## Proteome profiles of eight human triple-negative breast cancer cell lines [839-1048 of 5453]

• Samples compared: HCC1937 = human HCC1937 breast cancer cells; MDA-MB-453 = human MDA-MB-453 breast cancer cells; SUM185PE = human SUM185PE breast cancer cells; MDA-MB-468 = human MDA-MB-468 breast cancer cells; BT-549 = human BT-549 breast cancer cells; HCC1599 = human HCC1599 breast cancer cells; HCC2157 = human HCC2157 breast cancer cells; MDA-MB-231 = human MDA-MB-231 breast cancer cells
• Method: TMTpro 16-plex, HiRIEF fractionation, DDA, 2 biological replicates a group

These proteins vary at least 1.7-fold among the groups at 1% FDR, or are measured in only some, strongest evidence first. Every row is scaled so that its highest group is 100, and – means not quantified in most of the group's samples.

| gene | name | HCC1937 | MDA-MB-453 | SUM185PE | MDA-MB-468 | BT-549 | HCC1599 | HCC2157 | MDA-MB-231 |
| --- | --- | --- | --- | --- | --- | --- | --- | --- | --- |
| SERPINH1 | Serpin H1 | 60 | 55 | 30 | 39 | 100 | 29 | 81 | 60 |
| PLD3 | 5'-3' exonuclease PLD3 | 25 | 23 | 24 | 23 | 100 | 36 | 29 | 29 |
| PSMB9 | Proteasome subunit beta type-9 | 69 | 28 | 40 | 65 | 40 | 32 | 31 | 100 |
| FUCA1 | Tissue alpha-L-fucosidase | 38 | 40 | 100 | 50 | 20 | 36 | 37 | 97 |
| AFAP1 | Actin filament-associated protein 1 | 50 | 23 | 72 | 35 | 59 | 54 | 26 | 100 |
| GCAT | 2-amino-3-ketobutyrate coenzyme A ligase, mitochondrial | 37 | 100 | 50 | 61 | 26 | 50 | 72 | 34 |
| NMNAT3 | nicotinamide nucleotide adenylyltransferase 3 | 47 | 61 | 27 | 84 | 25 | 100 | 37 | 53 |
| ZNF93 | Zinc finger protein 93 | 23 | 100 | 52 | 50 | 49 | 22 | 56 | 27 |
| ETS1 | Protein C-ets-1 | 45 | 24 | 28 | 46 | 78 | 30 | 49 | 100 |
| PDK3 | [Pyruvate dehydrogenase (acetyl-transferring)] kinase isozyme 3, mitochondrial | 28 | 42 | 33 | 42 | 31 | 33 | 100 | 29 |
| EIF4E3 | Eukaryotic translation initiation factor 4E type 3 | 39 | 48 | 100 | 42 | 23 | 52 | 24 | 35 |
| RAP2C | Ras-related protein Rap-2c | 43 | 100 | 57 | 59 | 72 | 25 | 32 | 31 |
| APMAP | Adipocyte plasma membrane-associated protein | 33 | 45 | 100 | 29 | 44 | 27 | 40 | 37 |
| CYB5R2 | NADH-cytochrome b5 reductase 2 | 42 | 23 | 88 | 57 | 37 | 26 | 100 | 27 |
| THBS2 | thrombospondin 2 | 30 | 26 | 25 | 26 | 59 | 37 | 100 | 26 |
| PITPNC1 | phosphatidylinositol transfer protein cytoplasmic 1 | 27 | 100 | 47 | 40 | 28 | 38 | 43 | 37 |
| BHMT | Betaine--homocysteine S-methyltransferase 1 | 31 | 32 | 30 | 31 | 26 | 36 | 100 | 27 |
| SRRM1 | Serine/arginine repetitive matrix protein 1 | 25 | 26 | 31 | 25 | 25 | 37 | 100 | 27 |
| P3H3 | Prolyl 3-hydroxylase 3 | 33 | 42 | 100 | 32 | 77 | 42 | 70 | 28 |
| NVL | Nuclear valosin-containing protein-like | 37 | 100 | 44 | 40 | 41 | 46 | 43 | 28 |
| DISC1 | Disrupted in schizophrenia 1 protein | 18 | 15 | 15 | 27 | 18 | 100 | 15 | 22 |
| CALCOCO1 | Calcium-binding and coiled-coil domain-containing protein 1 | 100 | 24 | 29 | 42 | 80 | 25 | 25 | 43 |
| TIMP1 | TIMP metallopeptidase inhibitor 1 | 49 | 31 | 25 | 34 | 95 | 23 | 30 | 100 |
| STYXL2 | Serine/threonine/tyrosine-interacting-like protein 2 | 25 | 18 | 24 | 24 | 22 | 20 | 100 | 17 |
| IRF5 | interferon regulatory factor 5 | 100 | 25 | 53 | 69 | 25 | 68 | 33 | 46 |
| RELB | Transcription factor RelB | 39 | 26 | 38 | 64 | 100 | 30 | 29 | 66 |
| SUPV3L1 | ATP-dependent RNA helicase SUPV3L1, mitochondrial | 26 | 30 | 44 | 33 | 40 | 39 | 100 | 30 |
| SAMD11 | sterile alpha motif domain containing 11 | 25 | 100 | 42 | 25 | 41 | 30 | 28 | 23 |
| SLC25A21 | Mitochondrial 2-oxodicarboxylate carrier | 41 | 100 | 60 | 85 | 21 | 60 | 20 | 37 |
| CRLF1 | cytokine receptor like factor 1 | 39 | 28 | 100 | 38 | 31 | 28 | 41 | 27 |
| MISP | Mitotic interactor and substrate of PLK1 | 100 | 21 | 52 | 20 | 27 | 35 | 20 | 29 |
| HENMT1 | Small RNA 2'-O-methyltransferase | 54 | 29 | 42 | 50 | 53 | 76 | 100 | 29 |
| GDI1 | Rab GDP dissociation inhibitor alpha | 34 | 100 | 80 | 50 | 64 | 41 | 27 | 55 |
| ARVCF | ARVCF delta catenin family member | 41 | 53 | 100 | 68 | 43 | 62 | 84 | 30 |
| TTYH3 | Protein tweety homolog 3 | 30 | 27 | 28 | 36 | 100 | 28 | 22 | 25 |
| SELENOM | Selenoprotein M | 47 | 24 | 100 | 18 | 74 | 50 | 46 | 31 |
| CCDC88C | Protein Daple | 27 | 31 | 100 | 29 | 26 | 62 | 24 | 28 |
| ACADSB | Short/branched chain specific acyl-CoA dehydrogenase, mitochondrial | 58 | 100 | 55 | 33 | 22 | 59 | 54 | 53 |
| SAMD9L | Sterile alpha motif domain-containing protein 9-like | 30 | 26 | 22 | 26 | 36 | 41 | 19 | 100 |
| UGT8 | 2-hydroxyacylsphingosine 1-beta-galactosyltransferase | 25 | 28 | 28 | 29 | 25 | 35 | 100 | 37 |
| CGNL1 | Cingulin-like protein 1 | 32 | 24 | 100 | 27 | 24 | 38 | 30 | 28 |
| GLYR1 | Cytokine-like nuclear factor N-PAC | 59 | 94 | 100 | 28 | 59 | 71 | 68 | 59 |
| AHNAK2 | Protein AHNAK2 | 50 | 27 | 100 | 47 | 73 | 31 | 30 | 68 |
| GIGYF1 | GRB10-interacting GYF protein 1 | 29 | 26 | 100 | 32 | 33 | 31 | 29 | 35 |
| NFIB | nuclear factor I B | 38 | 57 | 28 | 41 | 47 | 100 | 91 | 28 |
| PLAU | Urokinase-type plasminogen activator | 49 | 32 | 27 | 40 | 100 | 31 | 28 | 98 |
| SLITRK6 | SLIT and NTRK-like protein 6 | 31 | 37 | 100 | 30 | 35 | 33 | 26 | 28 |
| AKR1C2 | Aldo-keto reductase family 1 member C2 | 24 | 20 | 50 | 100 | 19 | 17 | 18 | 24 |
| PPP1R12A | Protein phosphatase 1 regulatory subunit 12A | 40 | 36 | 78 | 30 | 57 | 20 | 21 | 100 |
| MGP | Matrix Gla protein | 62 | 17 | 14 | 57 | 27 | 15 | 100 | 14 |
| L1CAM | Neural cell adhesion molecule L1 | 46 | 26 | 79 | 36 | 26 | 26 | 100 | 45 |
| PHYHIPL | Phytanoyl-CoA hydroxylase-interacting protein-like | 32 | 31 | 53 | 31 | 52 | 34 | 100 | 29 |
| ENSP00000501593.1 | novel protein | 38 | 26 | 29 | 30 | 29 | 100 | 82 | 36 |
| CDCA2 | Cell division cycle-associated protein 2 | 55 | 33 | 25 | 41 | 100 | 43 | 34 | 37 |
| ICAM1 | Intercellular adhesion molecule 1 | 46 | 34 | 29 | 100 | 60 | 28 | 28 | 83 |
| SMC1B | Structural maintenance of chromosomes protein 1B | 32 | 100 | 29 | 32 | 26 | 78 | 21 | 22 |
| NFASC | neurofascin | 34 | 29 | 39 | 29 | 33 | 27 | 100 | 28 |
| SSRP1 | FACT complex subunit SSRP1 | 33 | 28 | 24 | 22 | 34 | 34 | 100 | 24 |
| IL1R1 | interleukin 1 receptor type 1 | 21 | 100 | 23 | 26 | 36 | 24 | 24 | 25 |
| GRHL2 | Grainyhead-like protein 2 homolog | 53 | 76 | 73 | 51 | 24 | 100 | 71 | 34 |
| LRP8 | LDL receptor related protein 8 | 44 | 57 | 25 | 100 | 73 | 41 | 61 | 61 |
| SLC2A1 | Solute carrier family 2, facilitated glucose transporter member 1 | 32 | 26 | 25 | 66 | 32 | 31 | 38 | 100 |
| PLEKHO1 | Pleckstrin homology domain-containing family O member 1 | 26 | 26 | 40 | 36 | 69 | 100 | 52 | 39 |
| SULT1A3 | Sulfotransferase 1A3 | 100 | 20 | 43 | 29 | 20 | 25 | 21 | 25 |
| GATM | Glycine amidinotransferase, mitochondrial | 83 | 100 | 36 | 34 | 30 | 67 | 32 | 32 |
| CHKB | Choline/ethanolamine kinase | 50 | 100 | 94 | 25 | 26 | 25 | 42 | 46 |
| DUSP6 | Dual specificity protein phosphatase 6 | 29 | 76 | 48 | 28 | 46 | 27 | 23 | 100 |
| CEBPA | CCAAT/enhancer-binding protein alpha | 33 | 100 | 24 | 36 | 23 | 73 | 30 | 25 |
| CHDH | Choline dehydrogenase, mitochondrial | 45 | 60 | 33 | 32 | 29 | 81 | 100 | 28 |
| LRRC8C | Volume-regulated anion channel subunit LRRC8C | 30 | 27 | 30 | 35 | 32 | 54 | 100 | 38 |
| SRGAP3 | SLIT-ROBO Rho GTPase-activating protein 3 | 37 | 36 | 100 | 64 | 37 | 39 | 41 | 26 |
| SORD | Sorbitol dehydrogenase | 34 | 100 | 40 | 28 | 29 | 44 | 57 | 35 |
| PRODH | Proline dehydrogenase 1, mitochondrial | 17 | 100 | 22 | 29 | 19 | 18 | 19 | 26 |
| COL8A1 | Collagen alpha-1(VIII) chain | 27 | 25 | 24 | 26 | 26 | 28 | 22 | 100 |
| CAPRIN2 | caprin family member 2 | 38 | 21 | 30 | 24 | 100 | 24 | 39 | 54 |
| SLC16A6 | Monocarboxylate transporter 7 | 19 | 100 | 35 | 20 | 40 | 23 | 20 | 21 |
| MINPP1 | Multiple inositol polyphosphate phosphatase 1 | 28 | 86 | 65 | 85 | 88 | 59 | 57 | 100 |
| CCNB1 | G2/mitotic-specific cyclin-B1 | 47 | 46 | 25 | 42 | 100 | 57 | 46 | 66 |
| PODXL | Podocalyxin | 100 | 19 | 29 | 37 | 22 | 35 | 40 | 95 |
| MST1R | Macrophage-stimulating protein receptor | 57 | 100 | 74 | 38 | 28 | 24 | 24 | 33 |
| HSD17B2 | 17-beta-hydroxysteroid dehydrogenase type 2 | 27 | 32 | 88 | 100 | 23 | 28 | 20 | 29 |
| PLCB4 | phospholipase C beta 4 | 48 | 83 | 100 | 32 | 29 | 49 | 53 | 26 |
| OCC1 | Overexpressed in colon carcinoma 1 protein | 81 | 21 | 53 | 31 | 80 | 28 | 26 | 100 |
| ECHDC1 | Ethylmalonyl-CoA decarboxylase | 47 | 44 | 62 | 62 | 100 | 39 | 28 | 82 |
| COPZ2 | Coatomer subunit zeta-2 | 100 | 28 | 25 | 27 | 38 | 27 | 28 | 55 |
| CGN | Cingulin | 42 | 24 | 100 | 35 | 22 | 78 | 20 | 21 |
| INPP4B | inositol polyphosphate-4-phosphatase type II B | 100 | 21 | 24 | 59 | 27 | 23 | 24 | 56 |
| ABHD12 | Lysophosphatidylserine lipase ABHD12 | 33 | 35 | 100 | 32 | 29 | 26 | 27 | 32 |
| JPH1 | Junctophilin-1 | 39 | 49 | 49 | 28 | 27 | 100 | 77 | 34 |
| LDHB | L-lactate dehydrogenase B chain | 100 | 26 | 27 | 32 | 93 | 65 | 84 | 91 |
| SGTB | small glutamine rich tetratricopeptide repeat co-chaperone beta | 48 | 23 | 49 | 59 | 100 | 42 | 43 | 85 |
| IMUP | Immortalization up-regulated protein | 100 | 18 | 22 | 23 | 14 | 21 | 16 | 62 |
| PBK | Lymphokine-activated killer T-cell-originated protein kinase | 39 | 25 | 23 | 31 | 100 | 37 | 37 | 38 |
| OAT | Ornithine aminotransferase, mitochondrial | 47 | 34 | 28 | 46 | 27 | 44 | 100 | 36 |
| SPINT1 | Kunitz-type protease inhibitor 1 | 55 | 51 | 100 | 43 | 24 | 74 | 43 | 28 |
| WNK2 | WNK lysine deficient protein kinase 2 | 48 | 27 | 100 | 58 | 28 | 53 | 69 | 28 |
| ZNF773 | Zinc finger protein 773 | 100 | 42 | 75 | 66 | 51 | 48 | 22 | 36 |
| SLC34A2 | Sodium-dependent phosphate transport protein 2B | 6 | 6 | 5 | 10 | 6 | 100 | 8 | 32 |
| SLFN13 | Schlafen family member 13 | 24 | 100 | 23 | 40 | 18 | 65 | 53 | 40 |
| ERICH5 | Glutamate-rich protein 5 | 100 | 22 | 19 | 59 | 21 | 52 | 18 | 20 |
| DECR1 | 2,4-dienoyl-CoA reductase [(3E)-enoyl-CoA-producing], mitochondrial | 66 | 48 | 30 | 36 | 53 | 100 | 91 | 44 |
| UBXN8 | UBX domain-containing protein 8 | 24 | 27 | 60 | 41 | 100 | 31 | 69 | 36 |
| MEIS1 | Meis homeobox 1 | 28 | 100 | 73 | 39 | 33 | 54 | 38 | 15 |
| PHGDH | phosphoglycerate dehydrogenase | 39 | 50 | 100 | 74 | 41 | 52 | 57 | 30 |
| BOC | Brother of CDO | 37 | 27 | 33 | 25 | 27 | 91 | 100 | 31 |
| GPC1 | glypican 1 | 100 | 30 | 32 | 31 | 43 | 34 | 21 | 36 |
| ANXA9 | Annexin A9 | 85 | 32 | 100 | 31 | 23 | 25 | 20 | 29 |
| ASS1 | Argininosuccinate synthase | 58 | 30 | 27 | 100 | 27 | 73 | 74 | 27 |
| TAGLN | Transgelin | 37 | 27 | 28 | 43 | 100 | 23 | 22 | 40 |
| NGEF | Ephexin-1 | 52 | 19 | 19 | 35 | 100 | 23 | 24 | 21 |
| MOSPD1 | Motile sperm domain-containing protein 1 | 38 | 29 | 26 | 34 | 100 | 29 | 22 | 36 |
| AADAT | Kynurenine/alpha-aminoadipate aminotransferase, mitochondrial | 60 | 31 | 50 | 47 | 31 | 75 | 100 | 36 |
| MYOF | Myoferlin | 42 | 24 | 24 | 51 | 98 | 26 | 27 | 100 |
| BATF3 | Basic leucine zipper transcriptional factor ATF-like 3 | 23 | 24 | 23 | 37 | 36 | 52 | 100 | 43 |
| MAP7D3 | MAP7 domain containing 3 | 87 | 24 | 31 | 62 | 100 | 43 | 41 | 80 |
| MTCL1 | Microtubule cross-linking factor 1 | 34 | 29 | 23 | 100 | 89 | 49 | 28 | 87 |
| ADSS1 | Adenylosuccinate synthetase isozyme 1 | 100 | 24 | 20 | 20 | 20 | 16 | 17 | 20 |
| COL9A2 | Collagen alpha-2(IX) chain | 35 | 22 | 35 | 36 | 25 | 23 | 100 | 21 |
| AGFG2 | Arf-GAP domain and FG repeat-containing protein 2 | 100 | 26 | 36 | 46 | 26 | 27 | 27 | 43 |
| CENPV | Centromere protein V | 66 | 25 | 35 | 49 | 68 | 85 | 100 | 47 |
| AS3MT | Arsenite methyltransferase | 75 | 28 | 28 | 34 | 45 | 55 | 100 | 43 |
| VGF | Neurosecretory protein VGF | 36 | 35 | 39 | 33 | 100 | 32 | 33 | 27 |
| FKBP7 | Peptidyl-prolyl cis-trans isomerase FKBP7 | 37 | 21 | 100 | 27 | 66 | 26 | 37 | 64 |
| RDH16 | Retinol dehydrogenase 16 | 23 | 19 | 100 | 21 | 22 | 23 | 28 | 20 |
| TUSC1 | Tumor suppressor candidate gene 1 protein | 21 | 100 | 36 | 26 | 46 | 32 | 46 | 20 |
| MSRA | Mitochondrial peptide methionine sulfoxide reductase | 47 | 54 | 30 | 35 | 100 | 27 | 40 | 78 |
| SIRT3 | sirtuin 3 | 36 | 100 | 18 | 38 | 30 | 42 | 47 | 53 |
| STC2 | Stanniocalcin-2 | 36 | 23 | 48 | 27 | 100 | 36 | 41 | 23 |
| SLC39A8 | solute carrier family 39 member 8 | 36 | 28 | 24 | 29 | 100 | 24 | 44 | 30 |
| PTP4A3 | Protein tyrosine phosphatase type IVA 3 | 61 | 22 | 37 | 21 | 23 | 100 | 48 | 23 |
| HLA-F | HLA class I histocompatibility antigen, alpha chain F | 100 | 30 | 30 | 61 | 27 | 45 | 25 | 49 |
| MAP3K21 | Mitogen-activated protein kinase kinase kinase 21 | 53 | 32 | 45 | 47 | 26 | 100 | 92 | 42 |
| TLN2 | Talin-2 | 29 | 100 | 33 | 32 | 46 | 29 | 87 | 42 |
| DGKA | Diacylglycerol kinase alpha | 100 | 25 | 36 | 26 | 26 | 21 | 24 | 36 |
| HSPB1 | Heat shock protein beta-1 | 100 | 20 | 22 | 35 | 39 | 63 | 18 | 25 |
| ALDH1A3 | Retinaldehyde dehydrogenase 3 | 60 | 24 | 25 | 100 | 27 | 86 | 73 | 29 |
| GBP2 | Guanylate-binding protein 2 | 50 | 38 | 38 | 100 | 49 | 33 | 28 | 93 |
| MTAP | S-methyl-5'-thioadenosine phosphorylase | 51 | 35 | 46 | 45 | 61 | 63 | 100 | 29 |
| ABLIM2 | Actin-binding LIM protein 2 | 51 | 36 | 50 | 100 | 24 | 95 | 45 | 32 |
| TNS1 | tensin 1 | 34 | 29 | 100 | 38 | 26 | 25 | 32 | 25 |
| MAP9 | microtubule associated protein 9 | 44 | 31 | 100 | 59 | 21 | 45 | 18 | 37 |
| GRAMD4 | GRAM domain-containing protein 4 | 23 | 100 | 57 | 34 | 28 | 34 | 42 | 26 |
| MSLN | mesothelin | 100 | 17 | 19 | 19 | 26 | 18 | 17 | 30 |
| UNC13D | Protein unc-13 homolog D | 35 | 30 | 33 | 57 | 27 | 37 | 37 | 100 |
| ENPP5 | Ectonucleotide pyrophosphatase/phosphodiesterase family member 5 | 50 | 34 | 97 | 47 | 29 | 55 | 100 | 36 |
| ITGA1 | Integrin alpha-1 | 27 | 23 | 22 | 22 | 24 | 27 | 22 | 100 |
| BACE2 | Beta-secretase 2 | 52 | 38 | 28 | 100 | 39 | 49 | 95 | 69 |
| NME3 | Nucleoside diphosphate kinase 3 | 25 | 100 | 58 | 29 | 38 | 28 | 60 | 34 |
| KLK6 | Kallikrein-6 | 100 | 21 | 19 | 28 | 20 | 17 | 19 | 18 |
| PPP1R1A | Protein phosphatase 1 regulatory subunit 1A | 29 | 28 | 31 | 27 | 22 | 65 | 100 | 25 |
| TBX3 | T-box transcription factor TBX3 | 26 | 100 | 41 | 25 | 61 | 47 | 83 | 30 |
| NOTCH3 | Neurogenic locus notch homolog protein 3 | 41 | 40 | 39 | 100 | 34 | 51 | 25 | 26 |
| PRR15 | Proline-rich protein 15 | 42 | 100 | 31 | 36 | 23 | 76 | 29 | 25 |
| HID1 | Protein HID1 | 27 | 100 | 48 | 32 | 19 | 18 | 30 | 22 |
| MYEF2 | myelin expression factor 2 | 39 | 97 | 73 | 28 | 46 | 100 | 45 | 40 |
| IGFBP3 | insulin like growth factor binding protein 3 | 100 | 26 | 27 | 58 | 24 | 23 | 18 | 24 |
| ARHGEF16 | Rho guanine nucleotide exchange factor 16 | 40 | 85 | 100 | 56 | 23 | 36 | 37 | 30 |
| CACNA2D1 | calcium voltage-gated channel auxiliary subunit alpha2delta 1 | 33 | 29 | 42 | 28 | 100 | 34 | 40 | 89 |
| SCML2 | Sex comb on midleg-like protein 2 | 26 | 58 | 66 | 54 | 56 | 100 | 61 | 58 |
| MSN | Moesin | 42 | 21 | 21 | 40 | 60 | 26 | 26 | 100 |
| SAMHD1 | Deoxynucleoside triphosphate triphosphohydrolase SAMHD1 | 56 | 35 | 40 | 30 | 42 | 100 | 43 | 50 |
| ROBO1 | Roundabout homolog 1 | 32 | 39 | 41 | 42 | 100 | 41 | 34 | 27 |
| KHNYN | Protein KHNYN | 38 | 28 | 100 | 33 | 37 | 27 | 32 | 39 |
| ITGA4 | Integrin alpha-4 | 51 | 24 | 30 | 27 | 100 | 51 | 37 | 32 |
| ATP6V1B1 | V-type proton ATPase subunit B, kidney isoform | 38 | 34 | 46 | 100 | 30 | 32 | 30 | 31 |
| PLBD1 | Phospholipase B-like 1 | 100 | 30 | 26 | 61 | 55 | 30 | 46 | 41 |
| TIGAR | Fructose-2,6-bisphosphatase TIGAR | 100 | 63 | 64 | 52 | 51 | 27 | 35 | 53 |
| STOM | Stomatin | 24 | 100 | 21 | 26 | 55 | 53 | 62 | 33 |
| GSDMD | Gasdermin-D | 100 | 43 | 45 | 28 | 31 | 21 | 38 | 37 |
| PCBD1 | Pterin-4-alpha-carbinolamine dehydratase | 32 | 40 | 46 | 30 | 28 | 26 | 100 | 28 |
| APOE | Apolipoprotein E | 37 | 25 | 25 | 27 | 35 | 100 | 27 | 28 |
| GALE | UDP-glucose 4-epimerase | 56 | 55 | 100 | 56 | 29 | 32 | 51 | 61 |
| SEMA7A | Semaphorin-7A | 37 | 28 | 28 | 34 | 26 | 31 | 23 | 100 |
| VLDLR | Very low-density lipoprotein receptor | 29 | 31 | 48 | 41 | 85 | 35 | 100 | 52 |
| COL6A1 | Collagen alpha-1(VI) chain | 100 | 26 | 28 | 24 | 64 | 59 | 60 | 50 |
| TFAP2C | Transcription factor AP-2 gamma | 40 | 37 | 55 | 68 | 30 | 95 | 100 | 24 |
| SGPP1 | Sphingosine-1-phosphate phosphatase 1 | 40 | 28 | 35 | 68 | 75 | 31 | 35 | 100 |
| SERPINA3 | Alpha-1-antichymotrypsin | 100 | 20 | 53 | 53 | 23 | 44 | 35 | 22 |
| GCC2 | GRIP and coiled-coil domain containing 2 | 63 | 48 | 100 | 32 | 21 | 34 | 18 | 34 |
| MAN1A1 | Mannosyl-oligosaccharide 1,2-alpha-mannosidase IA | 20 | 24 | 19 | 44 | 100 | 26 | 31 | 28 |
| CCDC25 | Coiled-coil domain-containing protein 25 | 51 | 27 | 50 | 44 | 100 | 30 | 35 | 43 |
| GLDC | Glycine dehydrogenase (decarboxylating), mitochondrial | 39 | 30 | 33 | 29 | 100 | 51 | 57 | 28 |
| SFT2D3 | Vesicle transport protein SFT2C | 100 | 50 | 38 | 54 | 23 | 43 | 22 | 25 |
| TTC22 | Tetratricopeptide repeat protein 22 | 100 | 25 | 26 | 58 | 24 | 44 | 73 | 38 |
| PLOD2 | Procollagen-lysine,2-oxoglutarate 5-dioxygenase 2 | 81 | 45 | 27 | 65 | 89 | 53 | 27 | 100 |
| PEG10 | paternally expressed 10 | 45 | 100 | 41 | 32 | 35 | 39 | 60 | 29 |
| ANKRD30A | Ankyrin repeat domain-containing protein 30A | 29 | 71 | 100 | 30 | 27 | 25 | 24 | 24 |
| KLHL5 | Kelch-like protein 5 | 32 | 27 | 30 | 55 | 62 | 36 | 39 | 100 |
| BRSK2 | Serine/threonine-protein kinase BRSK2 | 36 | 34 | 46 | 31 | 35 | 38 | 100 | 29 |
| SARG | Specifically androgen-regulated gene protein | 100 | 17 | 17 | 31 | 16 | 35 | 21 | 23 |
| FAM114A1 | Protein NOXP20 | 48 | 23 | 71 | 53 | 58 | 41 | 35 | 100 |
| CNTNAP3 | contactin associated protein family member 3 | 25 | 27 | 20 | 35 | 100 | 23 | 24 | 31 |
| PLEKHA5 | Pleckstrin homology domain-containing family A member 5 | 66 | 52 | 59 | 29 | 45 | 38 | 36 | 100 |
| TMEM134 | Transmembrane protein 134 | 55 | 100 | 40 | 72 | 27 | 55 | 38 | 33 |
| ARHGAP27 | Rho GTPase activating protein 27 | 100 | 55 | 64 | 68 | 26 | 92 | 65 | 55 |
| UBL3 | Ubiquitin-like protein 3 | 35 | 61 | 34 | 55 | 100 | 28 | 19 | 40 |
| LAMP1 | Lysosome-associated membrane glycoprotein 1 | 41 | 26 | 46 | 39 | 100 | 26 | 33 | 33 |
| MVP | Major vault protein | 50 | 24 | 33 | 51 | 97 | 23 | 23 | 100 |
| PRSS8 | Prostasin | 41 | 37 | 100 | 29 | 26 | 29 | 33 | 26 |
| AIFM2 | Ferroptosis suppressor protein 1 | 38 | 31 | 42 | 34 | 54 | 42 | 100 | 88 |
| HTRA1 | HtrA serine peptidase 1 | 46 | 30 | 22 | 28 | 32 | 39 | 100 | 54 |
| COL6A2 | Collagen alpha-2(VI) chain | 61 | 23 | 28 | 26 | 100 | 66 | 34 | 52 |
| RCSD1 | CapZ-interacting protein | 23 | 20 | 22 | 46 | 20 | 20 | 25 | 100 |
| PYCR1 | Pyrroline-5-carboxylate reductase 1, mitochondrial | 34 | 42 | 48 | 29 | 34 | 39 | 100 | 40 |
| ALAD | Delta-aminolevulinic acid dehydratase | 40 | 39 | 100 | 29 | 31 | 36 | 41 | 33 |
| ZNF776 | Zinc finger protein 776 | 100 | 39 | 55 | 61 | 43 | 25 | 33 | 36 |
| SPANXB1 | Sperm protein associated with the nucleus on the X chromosome B1 | 24 | 22 | 23 | 24 | 22 | 27 | 22 | 100 |
| SESN3 | Sestrin-3 | 24 | 32 | 24 | 26 | 26 | 32 | 100 | 25 |
| AGPAT4 | 1-acyl-sn-glycerol-3-phosphate acyltransferase delta | 28 | 26 | 38 | 22 | 100 | 41 | 74 | 49 |
| EBF1 | EBF transcription factor 1 | 43 | 41 | 39 | 34 | 72 | 54 | 100 | 30 |